== Proteome of human brainstem organoids and the pluripotent stem cells they were derived from (rows 1–264 of 528) ==

Human induced pluripotent stem cells and H9 embryonic stem cells were grown feeder-free, then aggregated in suspension on an orbital shaker to make brainstem organoids. Neural induction used dual SMAD inhibition with dorsomorphin and SB431542. This was followed by bFGF and EGF to expand neural progenitors, then BDNF, GDNF, NT-3, cAMP and ascorbic acid, and finally culture without growth factors. The resulting organoids contain midbrain and hindbrain progenitors, dopaminergic, noradrenergic and cholinergic neurons, and neural crest derivatives including melanocytes.

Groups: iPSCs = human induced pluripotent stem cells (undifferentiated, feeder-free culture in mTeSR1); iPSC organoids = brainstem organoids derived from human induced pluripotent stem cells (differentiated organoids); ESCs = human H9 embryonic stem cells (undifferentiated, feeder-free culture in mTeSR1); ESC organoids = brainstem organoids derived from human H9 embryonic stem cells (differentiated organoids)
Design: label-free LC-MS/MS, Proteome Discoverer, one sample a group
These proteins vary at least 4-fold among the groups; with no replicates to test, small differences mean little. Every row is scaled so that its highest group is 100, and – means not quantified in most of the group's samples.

Gene name,iPSCs,iPSC organoids,ESCs,ESC organoids
TUBB,32,67,12,100
TUBA1A,27,64,10,100
H1-4,19,53,59,100
CRABP1,2,8,<1,100
VIM,3,71,6,100
PKM,32,100,19,90
HNRNPA1,53,23,100,47
HSPA9,56,19,100,22
TUBB3,7,29,1,100
UBA1,16,38,12,100
HSP90AA1,46,99,18,100
DPYSL2,45,63,15,100
CKB,10,28,3,100
TPI1,47,100,21,98
HMGB1,42,58,20,100
PGK1,49,100,23,73
GSTP1,70,100,19,63
MAP1B,10,57,5,100
TUBB2A,27,35,8,100
TUBB4B,28,83,9,100
DYNC1H1,29,56,15,100
PRDX2,38,78,16,100
HSPA1A,35,78,24,100
CFL1,37,85,21,100
KRT8,100,12,90,2
KRT18,100,13,96,2
STMN1,31,50,14,100
MIF,70,100,24,70
AASS,36,4,100,3
FSCN1,30,92,7,100
TUBB2B,26,43,9,100
UCHL1,50,86,17,100
LRPPRC,54,21,100,21
DDX21,72,8,100,9
ANXA5,26,100,6,57
GDI1,29,70,8,100
YWHAZ,19,87,11,100
CRABP2,10,100,3,49
NES,7,30,9,100
UGP2,100,11,64,11
KPNA2,100,8,59,18
HMGB2,13,49,11,100
CRMP1,18,42,6,100
INA,<1,37,1,100
ANXA6,11,100,5,35
H1-10,6,64,14,100
PSIP1,55,24,100,36
TPPP3,<1,100,<1,8
MACROH2A1,23,88,39,100
CLU,1,100,7,47
PEBP1,63,99,24,100
DPYSL5,2,35,1,100
TOP2A,62,11,100,24
IDH1,92,52,20,100
CA2,1,100,<1,5
FLNB,86,100,70,21
YWHAG,41,77,21,100
PGD,73,77,20,100
LIN28A,100,19,64,17
DNMT3B,100,<1,82,2
NEFM,3,52,1,100
ST13,53,100,23,87
HSPB1,26,83,10,100
ALYREF,68,24,100,47
MACROH2A2,6,100,21,98
SOD1,21,100,18,89
GDI2,80,69,23,100
L1TD1,63,<1,100,<1
ANXA2,18,100,10,28
PAFAH1B3,19,56,6,100
CLIC1,32,100,13,75
ISYNA1,15,100,4,78
ENO2,6,72,6,100
KRT19,55,11,100,5
DCX,<1,30,<1,100
PARK7,33,100,17,80
ACTN1,78,47,100,20
PAICS,73,65,25,100
APOE,51,71,100,23
TLN1,55,100,18,40
H1-0,2,28,27,100
H2AX,15,63,33,100
DDAH2,6,100,5,92
PRDX6,80,100,20,92
DPYSL4,6,48,4,100
SEPTIN2,39,100,21,94
H2BC5,4,37,37,100
CYCS,64,12,100,11
RANBP1,53,62,24,100
CORO1C,21,50,32,100
PFN2,21,71,9,100
H2BC14,8,96,78,100
MAP4K4,100,52,23,36
MDK,<1,100,<1,30
HINT1,46,95,13,100
RRBP1,73,33,100,10
ANP32A,43,94,18,100
MCM5,100,30,67,21
NEFL,1,58,<1,100
BANF1,25,100,39,57
GLO1,34,95,12,100
COL18A1,5,100,10,7
NOP2,59,11,100,13
PODXL,35,<1,100,1
SLIRP,55,16,100,14
HMGA2,13,100,40,37
CBS,100,10,34,22
BTF3,100,24,44,18
RBP1,4,100,1,67
MAP2,3,40,<1,100
RANBP2,60,21,100,24
RPS21,100,24,71,43
SLC2A3,58,1,100,4
NOLC1,45,9,100,17
POTEKP,1,100,<1,75
ADH5,36,80,16,100
POSTN,<1,100,<1,–
CAP1,35,100,13,92
NHERF1,41,12,100,4
TAGLN2,13,100,10,30
P4HA1,8,100,23,36
OAT,100,29,92,22
SEPTIN11,37,90,16,100
PFKM,23,61,10,100
QPRT,19,100,27,90
HP1BP3,6,71,14,100
MKI67,41,3,100,11
IGFBP5,<1,100,<1,1
KIF5B,24,82,13,100
PRPS1,27,100,13,65
PRKAR1A,7,100,4,20
GAA,11,100,13,40
CNN2,100,21,34,26
MFGE8,41,27,100,14
ESD,18,100,3,60
HMGCS1,100,25,18,25
TJP1,43,24,100,18
UBA2,36,79,12,100
TUBA4A,32,95,10,100
IDH2,13,100,28,96
TBCA,77,100,24,77
RCN1,24,95,53,100
AKR1A1,54,82,19,100
GSN,20,100,9,33
TCOF1,68,21,100,29
LDHA,100,31,66,23
PDCD11,62,18,100,13
FADS2,100,20,99,14
PLD3,59,100,82,21
AKR1B1,33,71,17,100
PGLS,27,100,8,82
NUTF2,39,100,20,71
GGH,6,87,25,100
ACTR1A,20,65,16,100
TARS1,100,54,24,41
HSPG2,4,100,11,13
SLTM,43,16,100,26
SALL4,55,3,100,3
SEPTIN7,41,100,18,98
CLDN6,65,2,100,<1
ALDH1B1,51,14,100,22
CTSB,6,100,18,69
DPPA4,89,5,100,7
TAGLN3,<1,28,<1,100
VCAN,21,100,20,35
PAK2,39,69,7,100
PSMD7,54,100,21,88
CBR1,100,49,19,16
TPBG,7,100,9,44
TGFBI,<1,100,3,4
AKR7A2,9,100,6,77
JPT1,80,41,22,100
AK4,100,15,79,19
KLC1,10,59,9,100
FLNC,6,41,3,100
CALD1,73,32,100,16
SEC31A,42,100,20,90
GNS,10,100,19,86
TPM1,64,44,100,10
CHTOP,34,20,100,39
DYNLL1,24,100,15,82
MSI1,16,32,12,100
CENPV,18,52,62,100
GNL3,65,19,100,15
USP5,54,100,19,76
ATAD3B,68,28,100,24
CAND1,49,87,14,100
ACP1,42,85,19,100
PAFAH1B1,29,100,23,100
PSMD1,66,100,25,100
PDCD6IP,59,96,24,100
ALPL,80,7,100,10
SALL2,100,8,90,15
DCTN1,38,100,19,95
WARS1,68,76,23,100
TXN,14,100,4,70
PDLIM1,100,10,83,<1
SRI,27,88,14,100
PLIN3,27,100,9,53
CPNE1,36,100,7,47
SOD2,23,83,33,100
DCTN2,35,95,18,100
PPA1,100,56,16,80
UBE2V1,100,75,18,71
PRPH,<1,100,<1,14
ZNF326,60,28,100,22
YWHAB,52,71,22,100
PAFAH1B2,46,82,13,100
UGDH,66,100,21,75
COX6C,32,41,100,24
IPO5,65,49,23,100
PFDN2,42,69,18,100
PSMD10,9,63,9,100
MARCKS,16,100,55,68
GTPBP4,61,27,100,24
LAMC1,39,72,100,10
PHPT1,12,51,9,100
DDX18,59,13,100,20
NAT10,60,17,100,22
MYBBP1A,49,13,100,14
MT-CO2,88,43,100,25
HDGF,68,100,22,81
COLGALT1,20,100,35,56
TMSB4X,39,100,9,58
SLC16A1,54,24,100,16
ARID3B,71,12,100,7
CSNK2B,24,100,28,78
KCTD12,4,100,2,6
VAT1L,11,100,4,23
NNT,24,100,45,84
LAMA1,29,54,100,9
PGAM5,56,29,100,25
SLC2A1,82,15,100,37
SAE1,36,86,15,100
RCC1,74,25,100,45
GATAD2A,64,18,100,30
TRIM71,100,17,78,19
GRHPR,22,95,19,100
TBCB,21,65,7,100
PES1,54,24,100,23
PSME3,100,43,20,29
FABP5,91,54,10,100
TMSB10,43,100,10,63
GRSF1,59,22,100,25
PRKAR2A,19,100,26,60
MFAP2,2,100,2,38
DSG2,91,3,100,1
H2AC21,18,68,59,100
MTPN,26,100,5,63
TPP1,22,100,64,82
ASNS,100,31,17,41
SCRN1,9,84,4,100
UBTF,77,25,100,56
GLDC,71,8,100,49
SLC1A5,100,12,70,10
TPX2,64,19,100,33
CYP2S1,90,4,100,4
MTHFD1L,63,9,100,12
ANXA1,1,100,<1,26
LAMB1,55,97,100,11
RRP1B,57,13,100,17
THY1,76,28,100,3
MDN1,94,22,100,18
SARS1,38,64,14,100

Neuronal and neural progenitor proteins peak in the organoids, most strongly in the ESC-derived organoid. These include beta-III tubulin (TUBB3), MAP1B, DPYSL2, stathmin, creatine kinase B, CRABP1 and vimentin. The simple epithelial keratins KRT8 and KRT18, typical of pluripotent stem cells, drop to a small fraction of their stem cell level after differentiation. Each group is a single sample, and the iPSC and ESC lines differ genetically, so some differences between the two lineages may reflect the lines rather than differentiation.